## Proteome of human blood CD4+ and CD8+ T cells over seven days of anti-CD3/CD28 activation [1-187 of 751]

CD4+ and CD8+ T cells were purified from the peripheral blood of healthy adult donors and stimulated in culture with beads coated with anti-CD3 and anti-CD28 antibodies, which mimic T-cell receptor engagement plus co-stimulation. Cells were sampled before stimulation and at 6 h, 12 h, 24 h, 3 days and 7 days. The CD8+ cultures also received recombinant IL-2, while the CD4+ cultures did not. In this system, cells respond within hours and begin dividing after about a day.

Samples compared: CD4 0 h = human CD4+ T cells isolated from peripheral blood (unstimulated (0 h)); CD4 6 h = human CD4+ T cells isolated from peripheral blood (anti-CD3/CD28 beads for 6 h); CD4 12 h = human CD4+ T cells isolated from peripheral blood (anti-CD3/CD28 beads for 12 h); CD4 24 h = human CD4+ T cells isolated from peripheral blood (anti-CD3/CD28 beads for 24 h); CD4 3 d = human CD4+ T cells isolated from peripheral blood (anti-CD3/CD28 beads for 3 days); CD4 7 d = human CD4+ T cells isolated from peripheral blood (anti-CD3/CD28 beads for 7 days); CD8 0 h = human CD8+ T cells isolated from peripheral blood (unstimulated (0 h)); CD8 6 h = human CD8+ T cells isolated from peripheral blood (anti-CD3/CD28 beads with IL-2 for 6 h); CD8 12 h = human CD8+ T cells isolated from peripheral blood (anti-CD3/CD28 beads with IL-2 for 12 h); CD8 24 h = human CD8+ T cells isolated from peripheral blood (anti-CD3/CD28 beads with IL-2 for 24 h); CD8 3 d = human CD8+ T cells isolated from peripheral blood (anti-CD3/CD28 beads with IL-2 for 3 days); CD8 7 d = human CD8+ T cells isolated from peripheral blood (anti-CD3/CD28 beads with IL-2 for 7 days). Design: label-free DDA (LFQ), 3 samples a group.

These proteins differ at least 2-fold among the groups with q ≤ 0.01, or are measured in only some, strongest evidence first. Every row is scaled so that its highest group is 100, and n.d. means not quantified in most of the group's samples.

| Symbol | Accession | CD4 0 h | CD4 6 h | CD4 12 h | CD4 24 h | CD4 3 d | CD4 7 d | CD8 0 h | CD8 6 h | CD8 12 h | CD8 24 h | CD8 3 d | CD8 7 d |
| --- | --- | --- | --- | --- | --- | --- | --- | --- | --- | --- | --- | --- | --- |
| MCM3 | P25205 | 3 | 3 | 4 | 12 | 66 | 100 | 1 | 4 | 4 | 14 | 59 | 75 |
| FASN | P49327 | 3 | 5 | 19 | 44 | 74 | 94 | 1 | 4 | 21 | 49 | 100 | 92 |
| MCM7 | P33993 | <1 | <1 | <1 | 4 | 42 | 100 | <1 | <1 | <1 | 10 | 54 | 63 |
| MCM2 | P49736 | <1 | 2 | 3 | 8 | 44 | 100 | <1 | 2 | 3 | 11 | 57 | 70 |
| MCM6 | Q14566 | <1 | 1 | 3 | 13 | 55 | 100 | <1 | 2 | 4 | 15 | 62 | 74 |
| MCM5 | P33992 | <1 | 1 | 2 | 7 | 54 | 100 | 1 | 2 | 3 | 13 | 52 | 77 |
| NAMPT | P43490 | 4 | 11 | 31 | 65 | 100 | 77 | 3 | 9 | 16 | 41 | 70 | 73 |
| SLC3A2 | P08195 | 5 | 21 | 62 | 99 | 100 | 95 | 6 | 20 | 51 | 83 | 98 | 75 |
| TMSB4X | P62328 | 100 | 80 | 61 | 47 | 22 | 2 | 62 | 63 | 49 | 51 | 31 | 4 |
| H1-10 | Q92522 | 100 | 96 | 70 | 52 | 17 | 10 | 70 | 69 | 62 | 30 | 8 | 8 |
| PCNA | P12004 | 9 | 13 | 15 | 24 | 88 | 87 | 12 | 12 | 15 | 24 | 100 | 77 |
| PHGDH | O43175 | 2 | 2 | 5 | 15 | 65 | 77 | 11 | 12 | 11 | 32 | 76 | 100 |
| STMN1 | P16949 | 17 | 16 | 13 | 11 | 78 | 100 | 20 | 13 | 13 | 14 | 64 | 89 |
| AHNAK | Q09666 | 95 | 100 | 77 | 60 | 26 | 24 | 74 | 65 | 48 | 33 | 17 | 10 |
| ANXA1 | P04083 | 85 | 100 | 86 | 71 | 30 | 14 | 68 | 69 | 72 | 48 | 24 | 12 |
| MECP2 | P51608 | 90 | 100 | 77 | 64 | 32 | 14 | 74 | 84 | 81 | 50 | 24 | 14 |
| NPM1 | P06748 | 10 | 9 | 14 | 12 | 22 | 87 | 11 | 10 | 13 | 15 | 27 | 100 |
| FABP5 | Q01469 | 11 | 13 | 24 | 34 | 60 | 45 | 19 | 21 | 43 | 54 | 100 | 98 |
| MSH2 | P43246 | 9 | 5 | 10 | 17 | 46 | 91 | 10 | 7 | 9 | 14 | 79 | 100 |
| SHMT2 | P34897 | 9 | 13 | 22 | 34 | 65 | 81 | 11 | 12 | 19 | 38 | 79 | 100 |
| DUT | P33316 | 17 | 17 | 15 | 19 | 100 | 82 | 17 | 17 | 15 | 17 | 89 | 68 |
| SAMHD1 | Q9Y3Z3 | 92 | 100 | 81 | 69 | 31 | 23 | 78 | 88 | 75 | 54 | 24 | 17 |
| PAICS | P22234 | 19 | 19 | 26 | 38 | 79 | 100 | 18 | 17 | 27 | 39 | 74 | 82 |
| DDX21 | Q9NR30 | 16 | 36 | 72 | 100 | 71 | 38 | 15 | 29 | 74 | 87 | 69 | 39 |
| H2AC6/H2AC25/H2AC4 | Q93077 | 85 | 85 | 60 | 46 | 19 | 2 | 100 | 62 | 25 | 61 | 40 | 7 |
| SLC2A3/SLC2A14 | P11169 | 2 | 2 | 9 | 6 | 54 | 100 | 2 | 2 | 5 | 5 | 30 | 63 |
| PSAT1 | Q9Y617 | 5 | 7 | 37 | 91 | 100 | 94 | 6 | 9 | 27 | 86 | 90 | 86 |
| LGALS1 | P09382 | 25 | 21 | 19 | 15 | 24 | 100 | 13 | 17 | 12 | 10 | 18 | 75 |
| CDK1 | P06493 | 17 | 16 | 13 | 15 | 74 | 100 | 18 | 17 | 14 | 14 | 56 | 66 |
| SATB1 | Q01826 | 10 | 16 | 28 | 42 | 100 | 61 | 13 | 15 | 19 | 28 | 29 | 16 |
| TOP2A | P11388 | 4 | 7 | 5 | 6 | 47 | 100 | 6 | 5 | 6 | 4 | 62 | 86 |
| GPI | P06744 | 18 | 17 | 18 | 22 | 35 | 100 | 20 | 20 | 18 | 24 | 38 | 63 |
| FYB1 | O15117 | 100 | 96 | 77 | 62 | 30 | 20 | 62 | 67 | 63 | 42 | 20 | 18 |
| YBX1 | P67809 | 18 | 21 | 47 | 66 | 100 | 39 | 16 | 21 | 53 | 63 | 70 | 43 |
| PIP4K2B | P78356 | 32 | 31 | 23 | 17 | 7 | 5 | 32 | 86 | 100 | 19 | 5 | 4 |
| ALDOC | P09972 | 28 | 29 | 26 | 34 | 78 | 100 | 25 | 25 | 23 | 29 | 55 | 82 |
| HDLBP | Q00341 | 9 | 19 | 38 | 58 | 100 | 91 | 4 | 23 | 38 | 47 | 99 | 59 |
| PXN | P49023 | 100 | 87 | 45 | 43 | 29 | 24 | 76 | 79 | 83 | 38 | 21 | 12 |
| HSPH1 | Q92598 | 24 | 28 | 52 | 78 | 100 | 85 | 24 | 28 | 51 | 75 | 98 | 73 |
| FKBP4 | Q02790 | 23 | 23 | 39 | 60 | 77 | 83 | 25 | 23 | 39 | 59 | 100 | 84 |
| HSP90AB1 | P08238 | 24 | 28 | 46 | 77 | 94 | 87 | 23 | 31 | 48 | 80 | 100 | 75 |
| CAPRIN1 | Q14444 | 23 | 27 | 46 | 84 | 100 | 58 | 19 | 26 | 46 | 73 | 86 | 48 |
| CACYBP | Q9HB71 | 20 | 21 | 26 | 42 | 69 | 100 | 22 | 20 | 16 | 36 | 65 | 85 |
| SKAP1 | Q86WV1 | 100 | 99 | 82 | 60 | 22 | 23 | 80 | 73 | 54 | 61 | 16 | 16 |
| HP1BP3 | Q5SSJ5 | 96 | 100 | 78 | 66 | 32 | 27 | 79 | 87 | 75 | 58 | 28 | 23 |
| PAXX | Q9BUH6 | 66 | 58 | 47 | 46 | 31 | 14 | 94 | 100 | 85 | 64 | 36 | 18 |
| TRAF3IP3 | Q9Y228 | 93 | 100 | 75 | 71 | 36 | 17 | 57 | 68 | 73 | 54 | 31 | 22 |
| EHD4 | Q9H223 | 31 | 24 | 32 | 45 | 79 | 100 | 11 | 16 | 17 | 23 | 37 | 21 |
| S100A6 | P06703 | 100 | 84 | 84 | 82 | 57 | 23 | 80 | 78 | 96 | 82 | 21 | 12 |
| ATP5MG | O75964 | 90 | 87 | 59 | 43 | 17 | 14 | 68 | 82 | 100 | 61 | 12 | 16 |
| NAT10 | Q9H0A0 | 25 | 22 | 46 | 79 | 75 | 71 | 5 | 34 | 43 | 68 | 100 | 78 |
| CRLF3 | Q8IUI8 | 93 | 100 | 73 | 72 | 34 | 27 | 77 | 85 | 69 | 65 | 28 | 24 |
| IMPDH2 | P12268 | 22 | 28 | 32 | 49 | 88 | 100 | 25 | 29 | 36 | 57 | 96 | 91 |
| WARS1 | P23381 | 10 | 13 | 28 | 41 | 62 | 65 | 12 | 15 | 30 | 58 | 100 | 85 |
| H1-3 | P16402 | 68 | 75 | 72 | 60 | 34 | 15 | 69 | 58 | 100 | 57 | 22 | 14 |
| PKM | P14618 | 33 | 36 | 37 | 43 | 73 | 100 | 24 | 26 | 30 | 37 | 65 | 84 |
| MACROH2A1 | O75367 | 100 | 100 | 80 | 68 | 36 | 32 | 80 | 83 | 65 | 58 | 36 | 31 |
| EIF4G1 | Q04637 | 19 | 31 | 44 | 57 | 100 | 54 | 25 | 27 | 54 | 65 | 87 | 65 |
| ADD3 | Q9UEY8 | 93 | 100 | 75 | 56 | 31 | 40 | 78 | 71 | 54 | 40 | 27 | 26 |
| GPX1 | P07203 | 94 | 87 | 68 | 65 | 31 | 23 | 100 | 87 | 80 | 62 | 27 | 21 |
| TRAP1 | Q12931 | 15 | 19 | 30 | 47 | 85 | 90 | 14 | 14 | 23 | 32 | 95 | 100 |
| PDCD4 | Q53EL6 | 86 | 55 | 32 | 25 | 19 | 20 | 100 | 63 | 41 | 26 | 27 | 49 |
| LDHA | P00338 | 23 | 23 | 31 | 31 | 59 | 100 | 19 | 20 | 20 | 31 | 77 | 91 |
| PTPRCAP | Q14761 | 83 | 93 | 80 | 68 | 37 | 24 | 84 | 100 | 76 | 70 | 35 | 27 |
| CALM3/CALM2/CALM1 | P0DP25 | 96 | 100 | 89 | 84 | 54 | 29 | 83 | 88 | 82 | 60 | 67 | 24 |
| SP3 | Q02447 | 94 | 71 | 78 | 72 | 67 | 16 | 49 | 100 | 54 | 53 | 19 | 12 |
| FTH1 | P02794 | 100 | 64 | 72 | 72 | 32 | 29 | 61 | 81 | 66 | 47 | 11 | 19 |
| ALDH9A1 | P49189 | 100 | 100 | 83 | 73 | 34 | 30 | 82 | 83 | 75 | 65 | 36 | 28 |
| SLFN5 | Q08AF3 | 94 | 90 | 76 | 59 | 21 | 20 | 100 | 85 | 62 | 64 | 29 | 29 |
| SQSTM1 | Q13501 | 27 | 37 | 41 | 61 | 51 | 21 | 16 | 47 | 76 | 100 | 65 | 38 |
| FEN1 | P39748 | 25 | 27 | 22 | 26 | 72 | 100 | 27 | 26 | 25 | 26 | 69 | 92 |
| HDDC3 | Q8N4P3 | 81 | 82 | 64 | 46 | 31 | 15 | 100 | 69 | 81 | 51 | 30 | 21 |
| TES | Q9UGI8 | 100 | 87 | 82 | 61 | 42 | 30 | 90 | 87 | 97 | 61 | 37 | 31 |
| IPO7 | O95373 | 18 | 22 | 40 | 45 | 57 | 86 | 24 | 25 | 32 | 49 | 90 | 100 |
| HBS1L | Q9Y450 | 9 | 18 | 20 | 17 | 51 | 100 | 13 | 19 | 8 | 24 | 47 | 83 |
| ERO1A | Q96HE7 | 29 | 26 | 25 | 24 | 38 | 100 | 23 | 22 | 23 | 23 | 44 | 80 |
| PFKP | Q01813 | 24 | 25 | 32 | 40 | 57 | 100 | 24 | 23 | 26 | 36 | 59 | 80 |
| SRPRA | P08240 | 17 | 31 | 53 | 71 | 91 | 81 | 18 | 18 | 47 | 71 | 100 | 67 |
| UBLCP1 | Q8WVY7 | 99 | 93 | 75 | 69 | 37 | 25 | 99 | 100 | 91 | 81 | 37 | 26 |
| OPTN | Q96CV9 | 100 | 73 | 58 | 46 | 30 | 25 | 66 | 57 | 44 | 33 | 20 | 21 |
| VIM | P08670 | 100 | 98 | 85 | 73 | 36 | 38 | 71 | 80 | 70 | 60 | 36 | 26 |
| RNASET2 | O00584 | 100 | 84 | 61 | 50 | 37 | 54 | 68 | 60 | 36 | 33 | 19 | 24 |
| FN1 | P02751 | 39 | 65 | 100 | 38 | 20 | 14 | 31 | 63 | 67 | 44 | 14 | 11 |
| GMPS | P49915 | 37 | 27 | 35 | 49 | 73 | 85 | 29 | 28 | 35 | 52 | 100 | 96 |
| SPTBN1 | Q01082 | 100 | 85 | 68 | 51 | 35 | 38 | 72 | 64 | 51 | 41 | 33 | 41 |
| SPTAN1 | Q13813 | 100 | 91 | 71 | 54 | 39 | 40 | 72 | 67 | 51 | 42 | 32 | 40 |
| IL16 | Q14005 | 100 | 98 | 77 | 66 | 35 | 21 | 91 | 86 | 72 | 54 | 34 | 32 |
| BYSL | Q13895 | 22 | 26 | 56 | 84 | 100 | 44 | 18 | 25 | 76 | 88 | 69 | 49 |
| CTSD | P07339 | 48 | 37 | 36 | 26 | 16 | 32 | 100 | 78 | 51 | 41 | 26 | 35 |
| AKR1B1 | P15121 | 94 | 90 | 70 | 63 | 34 | 24 | 82 | 96 | 100 | 65 | 25 | 26 |
| H1-4 | P10412 | 98 | 100 | 82 | 74 | 45 | 27 | 85 | 87 | 96 | 72 | 34 | 27 |
| NUDC | Q9Y266 | 21 | 26 | 33 | 53 | 100 | 96 | 21 | 32 | 40 | 51 | 89 | 90 |
| HSPD1 | P10809 | 25 | 28 | 40 | 43 | 67 | 88 | 28 | 29 | 37 | 46 | 88 | 100 |
| APBB1IP | Q7Z5R6 | 99 | 89 | 80 | 68 | 36 | 25 | 92 | 100 | 90 | 78 | 45 | 46 |
| NAP1L1 | P55209 | 22 | 27 | 42 | 52 | 67 | 70 | 16 | 22 | 44 | 56 | 100 | 73 |
| MTHFD1 | P11586 | 27 | 26 | 26 | 27 | 62 | 100 | 27 | 27 | 25 | 31 | 72 | 92 |
| STAT3 | P40763 | 27 | 38 | 38 | 54 | 79 | 98 | 33 | 38 | 47 | 54 | 88 | 100 |
| SH3BGRL | O75368 | 100 | 100 | 83 | 66 | 35 | 31 | 97 | 97 | 87 | 53 | 30 | 30 |
| HUWE1 | Q7Z6Z7 | 37 | 37 | 45 | 67 | 100 | 94 | 24 | 32 | 44 | 57 | 53 | 49 |
| TXN | P10599 | 26 | 28 | 33 | 45 | 100 | 76 | 20 | 21 | 25 | 29 | 59 | 53 |
| RNF213 | Q63HN8 | 50 | 45 | 41 | 42 | 54 | 100 | 57 | 54 | 48 | 43 | 27 | 26 |
| NME1 | P15531 | 28 | 29 | 36 | 65 | 100 | 96 | 24 | 31 | 46 | 76 | 98 | 91 |
| GART | P22102 | 29 | 33 | 41 | 55 | 75 | 100 | 30 | 33 | 40 | 67 | 92 | 90 |
| BSG | P35613 | 16 | 14 | 26 | 33 | 49 | 100 | 17 | 16 | 22 | 36 | 69 | 72 |
| LMNB2 | Q03252 | 92 | 100 | 84 | 79 | 44 | 33 | 87 | 93 | 88 | 64 | 41 | 33 |
| DPP7 | Q9UHL4 | 76 | 50 | 47 | 36 | 22 | 21 | 98 | 100 | 86 | 62 | 20 | 18 |
| AARS1 | P49588 | 32 | 32 | 41 | 53 | 78 | 100 | 26 | 28 | 36 | 51 | 76 | 92 |
| RRP12 | Q5JTH9 | 14 | 33 | 69 | 73 | 87 | 82 | 16 | 43 | 67 | 95 | 99 | 100 |
| STOML2 | Q9UJZ1 | 32 | 38 | 39 | 49 | 100 | 86 | 32 | 28 | 41 | 45 | 85 | 98 |
| SYNE3 | Q6ZMZ3 | 100 | 50 | 50 | 34 | 12 | 13 | 25 | 48 | 48 | 17 | 19 | 23 |
| ARHGAP45 | Q92619 | 80 | 95 | 77 | 55 | 33 | 31 | 100 | 89 | 74 | 52 | 33 | 28 |
| TUBB | P07437 | 29 | 31 | 30 | 30 | 62 | 100 | 31 | 31 | 33 | 35 | 63 | 90 |
| FXN | Q16595 | 94 | 93 | 100 | 63 | 42 | 24 | 69 | 98 | 79 | 62 | 38 | 24 |
| ABCF2 | Q9UG63 | 35 | 36 | 70 | 99 | 92 | 51 | 21 | 34 | 86 | 100 | 80 | 47 |
| ALDOA | P04075 | 35 | 36 | 36 | 46 | 89 | 100 | 32 | 34 | 35 | 47 | 81 | 85 |
| LIME1 | Q9H400 | 90 | 100 | 69 | 56 | 41 | 34 | 77 | 56 | 74 | 45 | 29 | 18 |
| CNN2 | Q99439 | 89 | 91 | 85 | 56 | 27 | 44 | 96 | 100 | 88 | 61 | 29 | 36 |
| FDPS | P14324 | 23 | 25 | 31 | 34 | 79 | 90 | 26 | 21 | 16 | 32 | 88 | 100 |
| ATP2A2 | P16615 | 17 | 26 | 40 | 48 | 75 | 98 | 20 | 28 | 30 | 45 | 77 | 100 |
| TXLNA | P40222 | 50 | 29 | 38 | 66 | 100 | 52 | 23 | 17 | 34 | 57 | 54 | 37 |
| GIMAP1 | Q8WWP7 | 100 | 96 | 75 | 61 | 26 | 30 | 98 | 80 | 52 | 55 | 34 | 29 |
| CIRBP | Q14011 | 70 | 76 | 72 | 73 | 57 | 24 | 64 | 77 | 100 | 75 | 44 | 25 |
| SH3KBP1 | Q96B97 | 100 | 99 | 82 | 68 | 45 | 39 | 84 | 79 | 67 | 49 | 35 | 30 |
| DOCK11 | Q5JSL3 | 97 | 100 | 74 | 61 | 30 | 28 | 68 | 89 | 89 | 60 | 30 | 24 |
| GPALPP1 | Q8IXQ4 | 72 | 62 | 59 | 70 | 35 | 15 | 100 | 49 | 62 | 98 | 38 | 16 |
| UBAP2L | Q14157 | 32 | 32 | 48 | 62 | 100 | 74 | 37 | 35 | 52 | 64 | 84 | 68 |
| LMNA | P02545 | 100 | 100 | 89 | 87 | 88 | 65 | 27 | 39 | 41 | 37 | 46 | 43 |
| H1-0 | P07305 | 96 | 100 | 56 | 53 | 25 | 24 | 22 | 29 | 23 | 47 | 11 | 11 |
| HMGN2/HMGN3 | P05204 | 100 | 37 | 78 | 62 | 25 | 8 | 29 | 82 | 64 | 57 | 16 | 8 |
| TUBB4B | P68371 | 37 | 34 | 36 | 35 | 52 | 100 | 39 | 36 | 35 | 39 | 63 | 93 |
| BIN2 | Q9UBW5 | 67 | 52 | 44 | 36 | 22 | 26 | 100 | 67 | 55 | 39 | 26 | 24 |
| GIMAP4 | Q9NUV9 | 94 | 100 | 78 | 66 | 27 | 29 | 99 | 92 | 85 | 59 | 28 | 25 |
| LIMD2 | Q9BT23 | 93 | 72 | 55 | 51 | 34 | 19 | 100 | 57 | 48 | 44 | 17 | 28 |
| APMAP | Q9HDC9 | 63 | 67 | 55 | 57 | 36 | 31 | 91 | 100 | 76 | 96 | 44 | 44 |
| ARHGDIB | P52566 | 100 | 92 | 77 | 63 | 30 | 36 | 82 | 81 | 57 | 58 | 31 | 29 |
| ANXA2/ANXA2P2 | P07355 | 98 | 100 | 86 | 78 | 36 | 39 | 76 | 76 | 51 | 44 | 28 | 24 |
| HLA-A | P04439 | 20 | 30 | 48 | 60 | 67 | 78 | 28 | 40 | 66 | 86 | 85 | 100 |
| ERH | P84090 | 100 | 69 | 59 | 60 | 43 | 28 | 79 | 66 | 52 | 52 | 44 | 25 |
| ERAP1 | Q9NZ08 | 79 | 87 | 84 | 67 | 25 | 14 | 100 | 88 | 74 | 71 | 38 | 33 |
| ALDH18A1 | P54886 | 16 | 21 | 29 | 42 | 62 | 100 | 17 | 21 | 25 | 37 | 74 | 100 |
| ACLY | P53396 | 27 | 30 | 40 | 48 | 62 | 100 | 44 | 40 | 49 | 59 | 86 | 85 |
| CAPN2 | P17655 | 92 | 95 | 75 | 56 | 34 | 35 | 100 | 94 | 75 | 64 | 32 | 31 |
| BZW1 | Q7L1Q6 | 12 | 23 | 24 | 21 | 35 | 95 | 33 | 37 | 25 | 56 | 78 | 100 |
| ZC3H4 | Q9UPT8 | 74 | 85 | 42 | 20 | 45 | 13 | 100 | 72 | 35 | 24 | 25 | 9 |
| RPS6KA3 | P51812 | 81 | 89 | 70 | 52 | 36 | 28 | 100 | 93 | 74 | 69 | 50 | 50 |
| MACF1 | Q9UPN3 | 30 | 30 | 30 | 31 | 100 | 89 | 20 | 21 | 24 | 23 | 51 | 61 |
| NASP | P49321 | 41 | 41 | 40 | 58 | 98 | 98 | 35 | 35 | 46 | 58 | 99 | 100 |
| ATXN2L | Q8WWM7 | 16 | 27 | 38 | 44 | 100 | 49 | 20 | 22 | 38 | 43 | 70 | 48 |
| S100A4 | P26447 | 100 | 89 | 77 | 66 | 31 | 25 | 96 | 84 | 53 | 51 | 24 | 26 |
| CAD | P27708 | 36 | 38 | 48 | 58 | 83 | 100 | 38 | 42 | 47 | 71 | 97 | 98 |
| SEC23B | Q15437 | 18 | 19 | 28 | 39 | 52 | 100 | 22 | 27 | 29 | 47 | 57 | 63 |
| HMGA1 | P17096 | 100 | 72 | 74 | 76 | 47 | 29 | 54 | 64 | 78 | 55 | 32 | 24 |
| PDLIM2 | Q96JY6 | 96 | 74 | 76 | 49 | 32 | 11 | 100 | 93 | 63 | 59 | 42 | 19 |
| THUMPD1 | Q9NXG2 | 100 | 90 | 68 | 66 | 49 | 31 | 100 | 80 | 68 | 65 | 47 | 40 |
| SRM | P19623 | 34 | 43 | 55 | 73 | 87 | 81 | 40 | 48 | 61 | 89 | 100 | 98 |
| ENO2 | P09104 | 23 | 28 | 27 | 32 | 53 | 100 | 25 | 27 | 21 | 24 | 65 | 93 |
| DGKA | P23743 | 88 | 100 | 81 | 69 | 35 | 39 | 67 | 70 | 61 | 48 | 34 | 47 |
| NAGK | Q9UJ70 | 100 | 98 | 78 | 73 | 48 | 26 | 64 | 73 | 61 | 53 | 27 | 29 |
| UTP14A | Q9BVJ6 | 44 | 45 | 64 | 91 | 100 | 49 | 22 | 45 | 74 | 99 | 100 | 54 |
| CLEC3B | P05452 | 38 | 30 | 30 | 32 | 14 | 28 | 100 | 32 | 26 | 63 | 20 | 28 |
| DDX50 | Q9BQ39 | 20 | 9 | 13 | 11 | 50 | 81 | 12 | 10 | 12 | 17 | 100 | 99 |
| PGM2 | Q96G03 | 92 | 97 | 70 | 70 | 45 | 35 | 93 | 100 | 94 | 65 | 44 | 40 |
| CCDC12 | Q8WUD4 | 71 | 58 | 96 | 81 | 70 | 19 | 53 | 67 | 71 | 100 | 55 | 24 |
| PRKACB | P22694 | 63 | 53 | 64 | 33 | 19 | 23 | 100 | 77 | 69 | 52 | 25 | 22 |
| BOP1 | Q14137 | 27 | 39 | 53 | 82 | 100 | 53 | 38 | 37 | 73 | 75 | 85 | 58 |
| SELENOH | Q8IZQ5 | 90 | 91 | 87 | 73 | 35 | 16 | 86 | 100 | 62 | 46 | 15 | 10 |
| CASP3 | P42574 | 27 | 21 | 22 | 27 | 63 | 100 | 28 | 33 | 33 | 32 | 40 | 64 |
| GLRX | P35754 | 95 | 100 | 85 | 70 | 32 | 28 | 81 | 90 | 58 | 51 | 26 | 28 |
| FAM162A | Q96A26 | 17 | 21 | 22 | 21 | 43 | 94 | 26 | 20 | 17 | 30 | 55 | 100 |
| COX5B | P10606 | 93 | 99 | 81 | 71 | 64 | 41 | 83 | 90 | 100 | 66 | 40 | 31 |
| MCMBP | Q9BTE3 | 29 | 39 | 53 | 66 | 100 | 72 | 30 | 36 | 65 | 80 | 94 | 61 |
| PDIA6 | Q15084 | 33 | 41 | 48 | 61 | 85 | 100 | 44 | 45 | 53 | 60 | 86 | 98 |
| CORO1A | P31146 | 100 | 82 | 73 | 61 | 43 | 40 | 70 | 77 | 87 | 57 | 41 | 34 |
| YWHAE | P62258 | 48 | 48 | 52 | 58 | 89 | 100 | 38 | 43 | 53 | 50 | 82 | 89 |
| TMSB10 | P63313 | 99 | 87 | 55 | 61 | 66 | 21 | 61 | 57 | 100 | 70 | 51 | 14 |
| LMNB1 | P20700 | 97 | 100 | 86 | 73 | 53 | 49 | 75 | 83 | 70 | 52 | 44 | 47 |
| PABPC1 | P11940 | 36 | 51 | 76 | 98 | 96 | 68 | 35 | 51 | 79 | 100 | 87 | 62 |
| CAPG | P40121 | 97 | 100 | 79 | 64 | 40 | 59 | 56 | 47 | 41 | 41 | 34 | 95 |
| GARS1 | P41250 | 30 | 34 | 44 | 65 | 78 | 100 | 32 | 32 | 41 | 66 | 80 | 90 |
| ARHGAP4 | P98171 | 100 | 100 | 75 | 73 | 51 | 43 | 84 | 82 | 78 | 59 | 42 | 29 |
| FAM169A | Q9Y6X4 | 51 | 70 | 47 | 52 | 31 | 26 | 78 | 74 | 100 | 74 | 34 | 23 |
| TMX4 | Q9H1E5 | 100 | 47 | 79 | 23 | 12 | 23 | 97 | 73 | 62 | 95 | 23 | 29 |
| PIP4K2A | P48426 | 72 | 68 | 56 | 53 | 35 | 30 | 100 | 85 | 71 | 57 | 43 | 36 |
| PA2G4 | Q9UQ80 | 45 | 48 | 48 | 62 | 96 | 100 | 41 | 45 | 59 | 65 | 93 | 96 |
| LMAN1 | P49257 | 27 | 26 | 38 | 45 | 64 | 100 | 34 | 36 | 35 | 30 | 74 | 85 |
| LRPPRC | P42704 | 39 | 43 | 56 | 68 | 80 | 93 | 41 | 48 | 64 | 85 | 100 | 89 |
| HSPA9 | P38646 | 36 | 47 | 62 | 77 | 100 | 85 | 39 | 43 | 58 | 73 | 97 | 84 |

DNA replication and cell-cycle proteins (MCM2, MCM3, MCM5, MCM6, MCM7, PCNA, TOP2A, CDK1) stay low through 24 h and then rise steeply at 3 and 7 days in both subsets. This timing matches the onset of proliferation. Biosynthetic proteins such as the amino acid transporter subunit SLC3A2, the serine pathway enzymes PSAT1 and SHMT2, and fatty acid synthase climb earlier, while thymosin beta-4, AHNAK, annexin A1 and SAMHD1 fall with time; differences between CD4 and CD8 cells at later points may partly reflect the IL-2 added only to CD8 cultures.